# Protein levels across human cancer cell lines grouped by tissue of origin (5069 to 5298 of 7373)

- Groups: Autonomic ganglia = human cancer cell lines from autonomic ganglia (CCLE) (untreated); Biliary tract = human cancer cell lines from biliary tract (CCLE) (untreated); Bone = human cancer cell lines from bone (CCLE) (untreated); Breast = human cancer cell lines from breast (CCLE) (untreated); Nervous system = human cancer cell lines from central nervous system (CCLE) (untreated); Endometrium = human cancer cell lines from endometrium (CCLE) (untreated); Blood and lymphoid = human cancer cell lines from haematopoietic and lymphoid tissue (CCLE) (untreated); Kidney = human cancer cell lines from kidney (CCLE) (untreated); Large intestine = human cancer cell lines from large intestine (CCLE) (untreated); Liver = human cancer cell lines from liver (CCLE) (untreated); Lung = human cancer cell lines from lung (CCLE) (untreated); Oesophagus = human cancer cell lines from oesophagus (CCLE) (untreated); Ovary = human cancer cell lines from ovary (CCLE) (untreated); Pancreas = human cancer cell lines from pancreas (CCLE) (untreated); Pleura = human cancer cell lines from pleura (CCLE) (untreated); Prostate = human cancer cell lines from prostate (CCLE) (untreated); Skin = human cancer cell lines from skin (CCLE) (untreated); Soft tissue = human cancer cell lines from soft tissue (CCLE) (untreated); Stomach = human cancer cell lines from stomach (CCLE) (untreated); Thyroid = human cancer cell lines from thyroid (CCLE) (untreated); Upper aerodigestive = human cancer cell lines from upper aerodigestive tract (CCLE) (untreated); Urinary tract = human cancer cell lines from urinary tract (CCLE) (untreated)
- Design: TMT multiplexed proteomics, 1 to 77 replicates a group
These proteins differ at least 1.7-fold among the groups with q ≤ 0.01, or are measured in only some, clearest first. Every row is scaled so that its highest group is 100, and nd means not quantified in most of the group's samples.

Gene,Autonomic ganglia,Biliary tract,Bone,Breast,Nervous system,Endometrium,Blood and lymphoid,Kidney,Large intestine,Liver,Lung,Oesophagus,Ovary,Pancreas,Pleura,Prostate,Skin,Soft tissue,Stomach,Thyroid,Upper aerodigestive,Urinary tract
NCAPH2,28,38,100,49,50,77,48,39,51,49,49,64,51,47,25,42,50,48,38,33,49,60
ANKRD22,nd,nd,nd,51,21,nd,37,nd,62,29,31,48,22,58,15,59,27,23,40,39,100,nd
RPS6KA6,39,47,36,52,48,45,81,64,88,68,57,43,48,44,100,60,63,62,69,90,48,44
PDE6C,nd,100,nd,nd,67,90,nd,nd,nd,50,nd,nd,nd,nd,68,nd,nd,66,nd,nd,nd,nd
CLIC5,nd,nd,27,nd,15,24,28,nd,100,nd,nd,nd,58,45,17,nd,nd,15,nd,17,nd,nd
TBC1D24,49,61,44,74,57,64,80,64,65,58,56,50,53,51,100,53,64,50,68,99,41,47
GTF2B,67,49,76,68,56,76,100,58,80,69,73,74,71,75,52,61,65,71,73,48,77,68
FAM185A,41,46,38,45,46,60,34,34,55,51,47,68,49,48,28,100,39,36,44,31,44,36
TRIM24,91,82,60,74,59,80,76,49,63,100,60,58,72,52,33,71,55,65,55,44,51,74
TPD52L2,68,59,41,74,52,55,90,98,82,54,64,58,61,79,100,74,54,55,64,74,58,64
EPHA4,23,nd,100,45,61,nd,22,44,27,nd,28,66,39,52,39,40,31,85,34,49,41,75
NPEPPS,59,71,36,64,56,49,62,100,61,52,66,45,60,72,92,75,55,74,65,75,37,56
NRAS,69,68,91,61,88,88,56,77,59,81,69,79,81,67,56,44,59,58,67,65,100,79
HSP90AA4P,nd,40,34,nd,28,40,97,nd,nd,nd,nd,nd,nd,nd,100,nd,nd,27,nd,nd,nd,nd
SUMF1,nd,52,37,65,77,100,41,53,48,48,55,75,73,47,65,85,72,85,67,71,65,73
CEP97,83,40,100,65,56,62,78,60,54,40,63,55,46,52,41,64,82,62,49,54,45,81
NCOA2,45,59,67,70,46,59,100,50,70,68,67,73,85,69,51,97,72,72,76,52,79,75
CTPS1,59,34,88,64,49,63,100,72,61,57,70,51,72,43,70,48,71,72,59,83,46,69
NEO1,70,66,99,40,75,65,52,60,85,66,58,49,68,47,42,100,43,25,72,46,34,40
STK17B,nd,46,55,50,52,48,100,nd,78,40,58,30,50,58,nd,15,48,60,41,81,41,nd
TANC2,43,61,35,57,98,53,38,76,40,38,62,44,66,56,90,51,74,55,47,100,50,81
BAP1,51,68,94,54,71,100,52,51,59,74,67,85,72,63,59,58,70,74,60,68,71,79
OTULIN,57,60,41,64,44,40,100,64,62,58,63,53,54,42,86,56,58,49,53,64,47,68
VPS26A,70,58,37,65,71,55,47,93,72,61,61,63,61,71,100,54,58,56,78,84,58,54
NAA80,51,32,nd,nd,75,61,97,nd,84,63,nd,64,nd,50,48,nd,66,85,nd,100,nd,76
TSPAN31,100,81,68,91,72,53,37,95,60,64,76,71,69,91,78,68,55,70,60,72,85,68
PMVK,67,42,63,68,56,62,73,65,54,56,58,37,61,44,43,100,64,57,49,41,37,42
TTC38,47,nd,88,67,49,72,57,77,86,97,53,50,52,59,79,57,61,100,83,84,48,37
EPM2AIP1,28,34,57,64,62,37,39,40,45,48,55,36,49,37,100,70,49,66,50,81,34,46
NEK6,54,53,38,47,48,41,65,84,40,53,45,41,48,44,62,36,55,45,47,100,44,43
ARL15,60,96,79,54,86,50,50,49,55,58,51,63,51,50,43,46,54,18,55,100,59,75
HSPA8,79,48,92,74,71,86,100,71,78,69,74,76,78,74,74,88,83,87,73,60,70,77
TAPBPL,nd,51,29,49,82,29,45,95,59,56,61,73,71,89,29,30,55,54,61,45,100,85
RAB3GAP2,66,75,47,91,70,50,90,100,69,71,69,69,63,69,77,67,77,79,73,85,62,61
WARS2,18,100,23,27,26,24,20,21,26,27,23,28,28,23,27,33,25,28,26,29,28,23
TSR3,nd,33,32,54,70,38,50,63,59,51,48,53,40,54,100,40,63,42,49,nd,52,54
DUSP11,54,46,68,49,38,67,86,44,61,63,61,84,62,61,65,55,53,74,60,37,100,66
MPHOSPH6,100,53,86,53,46,74,78,48,63,68,62,75,61,65,56,66,57,75,70,35,77,78
CCDC69,nd,nd,nd,nd,nd,nd,nd,nd,nd,nd,nd,nd,nd,nd,100,nd,nd,nd,nd,25,nd,nd
PAN2,nd,nd,72,67,65,59,100,73,79,62,67,70,58,64,39,56,70,60,75,63,71,57
RNH1,60,64,65,67,68,54,100,95,74,65,66,62,53,80,98,54,78,61,76,95,59,66
TFCP2,75,82,90,69,71,69,99,71,99,78,87,100,60,76,95,38,89,80,73,47,74,77
METTL14,100,42,53,48,38,50,69,41,54,57,53,58,51,48,60,63,51,50,55,42,42,54
CIBAR1,75,nd,nd,nd,76,nd,26,nd,nd,nd,nd,nd,nd,nd,nd,nd,nd,100,79,64,nd,nd
TPRG1L,46,76,72,67,87,56,46,69,74,61,57,80,69,95,100,80,59,62,83,58,89,68
PSMG2,56,60,56,62,70,53,100,77,79,62,68,62,60,53,74,63,68,80,71,96,45,56
ABCF2,47,59,53,67,100,56,80,96,76,60,71,62,68,58,89,55,91,77,69,93,58,76
ARFGAP3,33,41,42,50,51,40,66,73,47,55,52,36,42,46,57,100,56,76,58,61,34,42
EIF2AK2,56,45,36,46,52,43,37,57,44,35,45,52,49,57,100,42,45,46,40,66,58,64
STK39,64,56,46,62,62,44,88,73,100,50,65,51,69,70,77,79,72,54,73,66,61,61
MLYCD,31,100,26,48,49,42,35,45,64,46,47,46,37,46,33,44,50,35,39,42,40,36
SLC2A8,nd,87,73,54,75,54,30,57,80,nd,56,53,60,53,nd,62,nd,78,54,100,62,60
CAPRIN1,62,31,100,51,58,51,78,53,66,50,55,67,60,64,44,52,56,48,57,49,57,65
MRPL13,100,97,96,71,70,87,51,60,80,82,83,85,74,81,72,77,67,78,68,72,89,68
TMED5,50,100,61,60,59,71,39,46,52,63,62,61,55,62,55,47,47,53,56,45,61,51
GPATCH1,60,60,83,74,51,76,100,53,75,79,80,97,82,83,39,75,61,59,77,52,78,83
CCM2,91,96,76,68,94,59,100,92,68,70,69,65,68,61,43,80,66,68,53,47,78,55
DOT1L,100,48,87,52,51,79,83,45,51,69,63,73,56,59,35,64,66,71,60,28,57,70
MYBBP1A,37,92,47,57,67,73,48,61,54,83,67,70,68,56,100,65,66,79,69,92,92,61
MAPK3,67,67,44,86,70,56,72,88,85,71,59,53,64,63,75,50,76,61,76,100,50,49
MRPS27,65,100,68,65,62,75,47,55,65,68,71,75,73,71,74,70,68,82,60,89,74,63
CARD19,41,47,33,59,58,37,34,54,46,47,49,48,41,58,100,48,64,60,45,76,57,47
LRP4,100,nd,87,28,47,60,24,40,33,47,36,76,29,nd,31,30,35,69,32,nd,62,nd
CUL2,43,55,44,61,47,48,61,91,54,55,57,51,70,57,68,43,54,75,62,100,47,56
CADPS,nd,49,93,52,69,53,68,68,100,55,58,50,49,58,42,69,80,58,68,49,48,37
RPL28,33,60,44,64,63,41,70,84,64,63,61,55,63,65,91,43,71,76,78,100,74,57
TMEM131L,54,nd,100,67,51,73,78,33,44,nd,49,64,58,41,71,48,49,82,47,52,73,50
CLTC,47,92,49,70,95,58,50,98,67,70,66,52,66,71,99,51,74,74,74,100,64,64
SCPEP1,100,65,59,85,93,77,59,45,44,60,67,70,59,50,67,53,94,67,50,60,95,58
IFT140,37,100,57,48,70,55,32,63,49,46,46,47,42,45,52,47,44,59,44,nd,41,47
CENATAC,53,40,97,62,60,100,90,47,93,72,74,88,64,76,91,96,52,58,89,57,79,79
DENND4A,68,49,52,57,68,46,100,70,63,67,59,61,48,61,76,51,61,50,50,84,55,58
RPLP2,65,56,75,52,57,65,100,64,70,59,65,68,64,59,64,80,68,58,62,43,64,66
MAD2L1,100,50,72,65,56,77,99,78,75,58,66,56,59,56,55,61,71,86,59,61,48,52
ZNF598,100,52,50,54,45,43,68,51,59,46,53,48,50,47,68,47,52,57,56,58,51,49
GPAT4,46,63,100,53,79,60,43,65,52,51,62,44,66,63,59,43,95,70,49,69,43,53
RAB7A,86,90,80,62,85,69,55,64,67,58,65,74,66,75,90,60,100,71,72,67,97,66
TASOR2,53,99,83,67,60,100,57,50,65,65,67,81,73,63,56,67,55,68,68,51,87,83
PRKAB1,100,38,56,56,53,45,81,80,77,56,63,45,52,65,58,64,54,45,65,57,46,66
SPRED2,100,nd,36,32,nd,nd,38,nd,42,nd,nd,26,39,63,23,59,nd,34,38,51,29,37
CHCHD6,62,63,82,55,46,98,44,38,65,79,65,86,73,93,100,68,59,68,83,37,67,71
UBA2,55,83,72,73,71,57,94,73,64,80,78,47,68,67,83,57,83,81,92,100,44,58
ZNF408,58,nd,42,nd,32,46,100,nd,nd,46,48,59,50,48,41,44,nd,45,63,38,52,57
BRIX1,54,92,63,59,62,65,42,60,61,64,66,82,70,62,100,46,63,58,56,73,86,69
WDR7,73,52,46,73,90,52,74,66,65,57,74,53,61,59,64,100,97,62,63,95,61,84
BRI3BP,49,83,55,80,55,100,62,57,77,65,65,75,59,74,43,70,50,47,79,34,92,75
ILVBL,63,79,74,95,100,70,47,73,67,78,72,71,79,88,57,80,86,63,80,67,70,74
PAK1,57,83,48,53,40,52,90,83,100,52,57,56,61,64,80,46,60,55,66,50,49,59
PCCB,59,100,57,53,45,62,36,40,51,61,51,40,59,58,62,56,39,68,39,40,49,47
ARL6IP4,51,51,69,63,49,59,96,67,75,69,66,54,65,65,56,100,70,54,70,44,52,64
C1QBP,29,100,52,30,29,50,42,25,44,38,44,46,33,33,32,57,38,34,36,22,43,33
PCDHB5,45,20,nd,nd,nd,nd,nd,nd,nd,nd,nd,nd,nd,nd,nd,nd,nd,100,nd,22,nd,nd
ADAM10,39,90,48,62,69,80,49,85,69,62,59,65,69,95,46,62,65,56,82,100,91,72
TEF,50,nd,34,nd,39,53,61,nd,nd,nd,nd,100,nd,nd,29,47,37,57,nd,17,nd,nd
LRRFIP1,44,37,41,55,40,58,84,100,61,44,48,44,54,63,61,68,59,60,63,52,47,58
FRMD4A,100,47,61,48,42,56,45,63,41,51,50,44,55,44,66,68,80,71,40,62,56,49
PITPNB,90,43,76,70,56,62,100,81,66,67,59,57,56,57,75,56,80,69,70,68,55,56
RABL3,84,80,75,71,72,82,56,58,65,67,67,83,73,67,43,100,53,52,48,46,67,69
CDC42EP5,nd,nd,nd,nd,nd,nd,nd,nd,100,nd,28,nd,nd,nd,22,33,nd,nd,nd,25,nd,nd
EI24,51,47,44,55,62,55,40,49,57,53,59,49,55,63,100,53,52,63,63,80,92,62
PRPF3,100,45,64,46,44,58,59,37,47,49,53,55,54,50,43,60,48,49,48,37,64,60
TUB,100,46,81,nd,91,83,37,nd,nd,nd,nd,nd,60,82,59,nd,nd,79,nd,97,47,nd
FAM76B,73,51,95,73,49,92,98,69,76,70,80,100,97,84,43,91,70,67,66,52,67,86
STAT2,33,39,33,56,61,36,64,79,46,48,43,54,53,52,100,53,61,47,33,72,60,51
VPS52,37,79,51,77,81,50,74,84,83,75,73,66,71,70,100,76,78,67,84,86,66,66
MINDY1,nd,nd,57,80,78,35,63,64,77,79,80,49,71,100,21,75,89,58,81,89,71,79
GPS2,86,64,75,66,52,83,100,64,74,62,62,88,61,76,41,72,67,64,58,44,85,69
TPM4,42,24,45,71,100,29,47,43,77,41,44,39,54,50,46,34,45,50,69,69,45,51
MYDGF,95,44,81,52,100,56,43,69,46,59,58,55,52,63,50,93,80,54,52,61,55,66
OSBP,44,45,36,82,66,65,69,74,91,71,69,66,73,66,100,73,69,63,81,83,60,59
GCN1,61,60,56,71,61,54,77,100,79,71,66,47,55,59,97,73,67,66,85,73,44,54
RAB3D,64,78,52,80,59,84,36,58,45,54,51,58,100,70,75,91,44,53,52,63,68,54
TMX1,60,42,75,75,87,75,54,58,66,72,80,82,66,73,73,52,77,83,86,75,100,79
SLC25A32,61,85,52,51,65,52,51,46,49,44,55,54,51,57,nd,59,70,45,53,100,68,59
SEC11A,70,54,61,58,77,59,41,63,53,58,60,65,66,66,61,54,54,67,60,100,86,64
TXNIP,44,39,45,36,44,19,42,100,58,26,48,60,50,82,53,36,33,42,66,24,95,51
CLDN12,nd,nd,nd,nd,nd,nd,nd,56,100,89,nd,nd,nd,nd,nd,71,nd,79,nd,34,nd,57
IFIT2,nd,41,19,29,35,18,21,35,20,20,20,26,22,38,100,30,29,16,22,84,74,38
ABI3BP,nd,31,20,nd,100,20,17,nd,nd,nd,nd,nd,nd,nd,76,nd,nd,20,nd,37,nd,nd
STX4,70,95,49,77,90,62,50,88,64,64,72,67,90,78,86,69,57,64,87,100,75,74
SLC15A1,nd,25,26,nd,nd,34,78,nd,nd,nd,nd,nd,nd,100,nd,42,nd,nd,nd,20,nd,34
BAIAP2L2,31,nd,nd,nd,nd,nd,nd,49,100,52,nd,nd,nd,nd,nd,nd,nd,31,nd,nd,nd,nd
MTR,56,42,54,51,50,50,67,100,42,54,52,41,52,47,70,43,66,72,41,44,39,43
ARFRP1,55,100,43,61,67,56,43,65,57,66,55,68,68,72,52,62,49,76,57,81,90,61
PSAP,40,99,33,36,66,47,33,100,35,45,48,53,39,58,40,71,55,50,53,30,50,65
SMARCD2,100,78,84,85,65,61,85,53,80,73,68,80,64,76,62,82,58,49,61,89,83,61
SELENOF,90,51,95,69,61,92,97,65,86,59,72,72,71,100,25,78,75,65,80,63,76,86
SRFBP1,97,83,48,42,44,60,41,58,54,57,56,65,59,61,100,50,62,51,50,63,70,58
MYCBP,68,38,75,76,55,60,100,53,66,59,68,74,65,55,46,79,63,62,63,56,69,64
XPA,48,nd,100,47,27,43,63,43,59,47,52,55,46,42,35,62,44,41,74,50,45,38
SPINDOC,62,26,100,49,48,59,74,38,46,48,44,59,45,46,41,53,42,55,40,36,54,63
SLC9A6,52,99,91,65,100,87,45,69,67,84,88,74,85,71,56,nd,82,72,70,84,84,81
KLK10,nd,40,nd,nd,nd,nd,nd,nd,nd,nd,nd,98,nd,nd,74,nd,nd,nd,100,nd,nd,nd
IRF2BPL,95,60,72,72,86,62,55,40,50,54,71,83,91,64,57,99,77,100,49,67,82,81
TMEM248,36,56,49,50,100,49,36,51,55,47,45,58,nd,58,38,66,49,62,86,37,43,39
RFC2,74,80,100,65,62,66,91,54,64,67,70,89,71,58,62,61,63,76,59,55,66,71
PHKG2,nd,42,33,64,49,34,54,50,44,44,42,41,46,35,38,37,39,37,55,100,35,33
CDK5RAP2,85,57,100,81,74,68,74,55,61,78,70,95,71,64,43,78,76,69,61,76,60,77
TMEM41A,64,62,48,64,51,53,42,58,60,59,55,75,67,68,63,61,44,50,63,83,100,67
BHLHE40,nd,70,26,nd,100,38,37,nd,45,41,44,42,40,61,44,43,58,31,55,46,71,47
MFSD10,100,83,52,91,93,59,42,88,76,78,71,71,75,90,91,51,71,75,80,90,91,77
TIMMDC1,87,70,77,61,69,59,53,53,55,60,66,73,76,61,68,89,100,63,56,65,84,79
SSRP1,74,68,96,72,64,85,76,51,70,77,83,86,82,77,70,62,70,93,71,76,100,80
GYG1,44,47,48,76,65,50,100,74,69,60,68,58,58,61,95,45,94,75,56,89,59,85
MCTP2,nd,nd,32,20,nd,31,61,nd,49,nd,38,54,34,44,35,100,nd,nd,43,30,84,70
SCAF8,46,52,100,57,54,82,76,49,63,65,62,74,55,67,42,62,59,66,64,52,71,82
SFXN2,62,100,29,51,33,52,46,46,64,53,42,43,66,50,29,88,42,43,41,19,39,44
CREBZF,45,31,75,nd,42,41,100,nd,nd,nd,nd,nd,nd,53,40,nd,nd,36,nd,37,nd,nd
FEN1,73,54,75,60,61,60,100,53,75,70,67,63,63,69,68,61,70,67,70,89,49,75
CCDC59,100,35,56,44,31,62,62,52,56,48,53,58,56,58,62,40,49,49,50,38,60,45
ACSL1,39,52,21,69,55,44,38,49,59,68,41,43,50,48,100,38,81,30,51,63,47,42
AP3M1,54,64,34,63,65,47,60,82,68,57,58,44,48,56,100,57,64,61,54,84,39,51
NPAT,44,42,100,58,55,68,77,35,58,53,60,81,63,68,38,54,63,53,64,56,62,80
SRSF9,100,77,95,57,51,87,100,54,73,69,75,80,74,73,50,86,54,53,69,36,95,89
RIOK2,27,nd,62,61,64,55,69,93,61,64,55,46,45,47,83,54,68,67,65,100,41,55
SARS1,50,52,54,64,57,42,100,66,57,50,61,42,65,47,71,45,56,60,66,62,46,49
DECR2,33,100,39,36,39,47,28,39,52,49,41,37,41,46,45,28,33,31,52,41,29,27
EMC7,94,64,70,82,93,67,54,66,59,70,73,67,74,78,64,78,86,66,68,100,92,78
TCERG1,100,79,91,70,64,76,83,60,63,74,73,90,81,71,60,62,62,63,67,55,77,83
HNRNPA2B1,94,60,95,73,60,90,100,50,70,72,73,95,78,81,43,77,66,58,67,43,78,79
MNX1,20,57,26,nd,nd,91,nd,45,100,nd,nd,nd,nd,nd,17,nd,33,69,nd,23,nd,36
COMMD9,67,35,58,59,60,61,70,76,55,60,64,47,65,54,77,65,78,43,58,100,40,67
RECQL4,nd,nd,66,66,49,52,100,44,48,43,56,67,67,50,87,56,55,54,64,nd,54,70
RIPK4,nd,nd,67,60,nd,nd,nd,100,57,nd,56,91,62,nd,27,nd,74,nd,84,nd,47,67
R3HCC1,nd,34,67,56,52,60,100,54,68,67,68,57,50,46,46,77,59,65,45,40,42,82
QRSL1,100,89,80,60,61,81,53,61,57,83,70,75,72,63,52,79,60,64,49,56,80,62
RPL6,32,78,44,60,66,46,51,79,55,60,58,53,62,59,83,46,65,70,71,100,63,52
NBR1,67,50,53,48,59,60,37,50,63,51,49,49,48,81,100,96,52,50,66,49,56,49
KMT2E,54,35,98,84,75,67,100,50,81,60,67,93,84,83,44,50,70,68,69,65,73,66
LIMK1,63,64,57,51,100,46,65,92,53,48,59,53,42,63,66,49,69,80,52,43,58,46
CASP7,86,39,84,55,41,42,80,66,52,52,48,41,57,47,31,44,44,100,51,38,45,58
NOL12,56,39,98,58,64,89,75,56,67,88,66,98,84,68,71,62,83,65,64,67,100,81
POLA2,61,49,92,68,65,74,100,60,61,64,71,88,62,53,51,64,76,77,59,63,62,84
CAP1,78,39,36,59,55,46,69,100,50,48,57,43,57,52,85,35,80,67,62,89,47,78
IFNAR1,100,nd,40,39,nd,nd,nd,49,35,35,35,35,43,46,17,nd,36,69,39,nd,44,43
BABAM1,72,74,64,67,61,57,100,68,63,57,68,64,60,57,67,57,61,59,67,50,46,57
FIG4,nd,nd,31,42,nd,32,39,49,43,43,45,37,40,48,100,nd,48,42,39,47,38,45
FHL3,72,41,100,34,50,37,47,50,35,50,38,30,43,37,36,20,38,58,43,52,31,40
CCNB2,65,43,82,90,71,66,100,52,74,62,68,83,56,62,42,61,67,63,66,35,77,69
MTHFD1,68,69,68,72,54,64,100,60,78,56,75,63,69,49,64,69,67,74,57,100,53,54
METTL9,79,100,46,58,55,50,49,59,51,58,53,47,61,57,47,62,84,59,46,48,50,52
STK16,nd,66,54,57,100,54,37,nd,63,nd,65,63,61,67,nd,53,nd,65,67,nd,56,56
FYTTD1,32,33,63,69,61,100,49,46,43,44,55,74,78,65,54,62,51,62,64,71,78,63
GPRIN1,100,83,70,66,83,76,49,63,34,43,58,67,86,44,39,51,53,55,30,52,52,67
VPS18,63,84,43,74,95,67,74,88,75,69,68,61,70,75,100,60,85,79,74,95,66,70
PDHB,58,68,73,60,59,78,78,41,65,76,61,54,82,62,54,100,61,62,61,46,51,50
RPS3,61,64,45,59,66,43,65,67,62,59,57,53,58,55,87,46,64,70,66,100,58,48
FAM219A,100,nd,62,nd,nd,nd,28,69,nd,nd,57,nd,48,nd,68,nd,nd,55,nd,93,nd,nd
CAST,48,25,27,69,64,40,66,78,84,39,62,64,64,86,100,57,63,44,84,70,71,89
RAB6A,49,96,64,85,90,71,55,73,76,77,68,73,100,85,77,71,68,76,97,93,92,75
LUZP1,72,58,90,69,88,78,52,73,55,62,62,88,83,68,81,34,64,83,71,96,98,100
RPL35,29,78,37,57,65,45,52,81,57,60,61,51,64,54,91,50,65,76,67,100,73,58
RMDN3,61,94,100,60,79,65,45,70,63,75,69,73,48,68,43,91,70,64,54,84,97,69
SURF6,43,37,65,63,38,75,51,59,77,62,58,78,59,58,81,55,66,57,64,66,100,66
SAPCD2,39,nd,100,89,49,79,47,49,74,62,54,76,49,54,32,98,50,81,67,54,63,61
SENP8,68,39,53,70,53,64,100,62,83,54,64,52,67,56,69,63,64,79,70,65,54,50
LNX2,53,nd,45,57,40,55,49,52,69,59,54,nd,55,63,48,69,nd,63,100,37,75,54
TNRC18,54,100,86,66,67,47,57,53,69,67,61,93,61,75,58,66,58,61,70,49,83,72
OTULINL,nd,nd,27,43,27,77,37,47,54,46,45,35,47,46,100,42,25,34,41,nd,32,31
FUT11,64,36,77,49,81,74,38,52,46,57,53,48,52,61,36,96,58,88,62,55,48,100
DSTN,94,67,42,96,62,48,40,82,56,66,62,44,52,53,98,90,80,91,63,100,58,63
GCC1,100,73,79,96,87,78,53,82,72,69,72,90,67,94,73,90,81,75,70,71,97,84
EZH1,59,77,100,65,64,93,85,50,61,68,76,82,69,65,45,61,70,74,59,60,79,89
TBKBP1,86,45,81,nd,43,43,100,nd,nd,nd,nd,nd,nd,nd,71,nd,nd,71,23,28,nd,nd
RTCA,79,44,84,64,66,57,100,77,76,67,70,43,59,62,88,83,79,88,66,72,58,68
ERAP1,39,74,42,47,74,34,56,100,45,60,50,55,50,87,60,35,48,47,56,61,77,68
HPRT1,38,51,52,69,60,52,100,54,66,53,64,60,55,50,71,60,57,51,77,80,49,55
CHTF18,71,98,79,85,63,74,97,71,86,67,70,100,82,72,51,71,78,80,87,52,87,88
RMND5A,89,83,94,87,61,100,90,65,75,75,82,98,91,79,79,80,95,84,79,53,75,83
WAC,100,47,83,64,48,92,93,62,67,59,62,67,75,72,35,84,60,66,65,35,75,76
ZBTB21,47,100,77,58,61,70,49,38,47,46,57,76,56,47,64,70,61,52,65,63,53,75
UBXN2B,nd,32,80,nd,53,56,100,nd,49,59,64,46,57,45,52,56,nd,50,53,57,47,74
FBXL20,34,70,26,39,59,39,33,49,40,48,46,49,44,46,68,37,40,40,48,100,57,45
OAF,92,nd,79,53,59,65,35,48,nd,nd,40,47,nd,58,100,70,59,71,70,35,50,56
BUB3,72,51,89,67,60,78,100,54,71,65,74,79,71,76,56,83,65,64,64,48,72,83
KAT2A,35,42,46,44,49,55,38,36,53,50,51,57,52,51,32,41,38,56,43,100,54,54
SLC25A31,71,100,64,67,80,52,47,42,64,63,68,57,74,64,68,66,79,60,61,74,72,68
AGAP1,nd,100,90,61,71,77,40,77,79,70,67,66,56,68,74,55,63,57,93,67,54,57
ING1,56,nd,100,65,52,78,77,38,69,52,54,58,65,63,32,57,59,42,57,42,54,65
NLE1,56,100,40,50,46,82,55,67,56,72,65,68,50,53,86,65,58,71,48,68,52,50
MLX,nd,nd,66,52,63,64,73,86,100,85,66,57,59,79,75,77,95,74,79,34,81,nd
NAE1,37,58,42,58,56,53,66,60,60,54,60,46,52,50,84,56,65,62,71,100,37,55
GORASP1,71,67,93,78,94,96,48,49,68,72,74,80,66,100,62,88,78,71,71,60,81,95
TAF12,97,63,79,66,59,79,100,53,70,70,69,87,68,69,39,61,55,70,71,47,66,86
PRPF40A,100,75,84,70,53,96,83,50,72,74,71,82,80,63,65,73,62,74,75,52,86,74
SMUG1,100,nd,60,52,47,39,87,40,60,56,62,47,58,59,54,56,65,49,67,30,46,54
DOCK5,nd,80,26,48,81,28,36,89,56,43,53,50,48,58,91,38,40,42,57,100,45,49
ZBTB8OS,50,nd,65,62,53,63,100,88,68,66,65,53,52,51,44,70,80,63,61,47,42,79
TM2D1,53,100,nd,nd,nd,62,nd,nd,60,70,nd,nd,nd,69,49,nd,nd,96,nd,71,nd,70
ZC3H13,71,71,92,70,56,80,100,56,69,67,72,88,81,63,52,72,78,64,75,52,84,85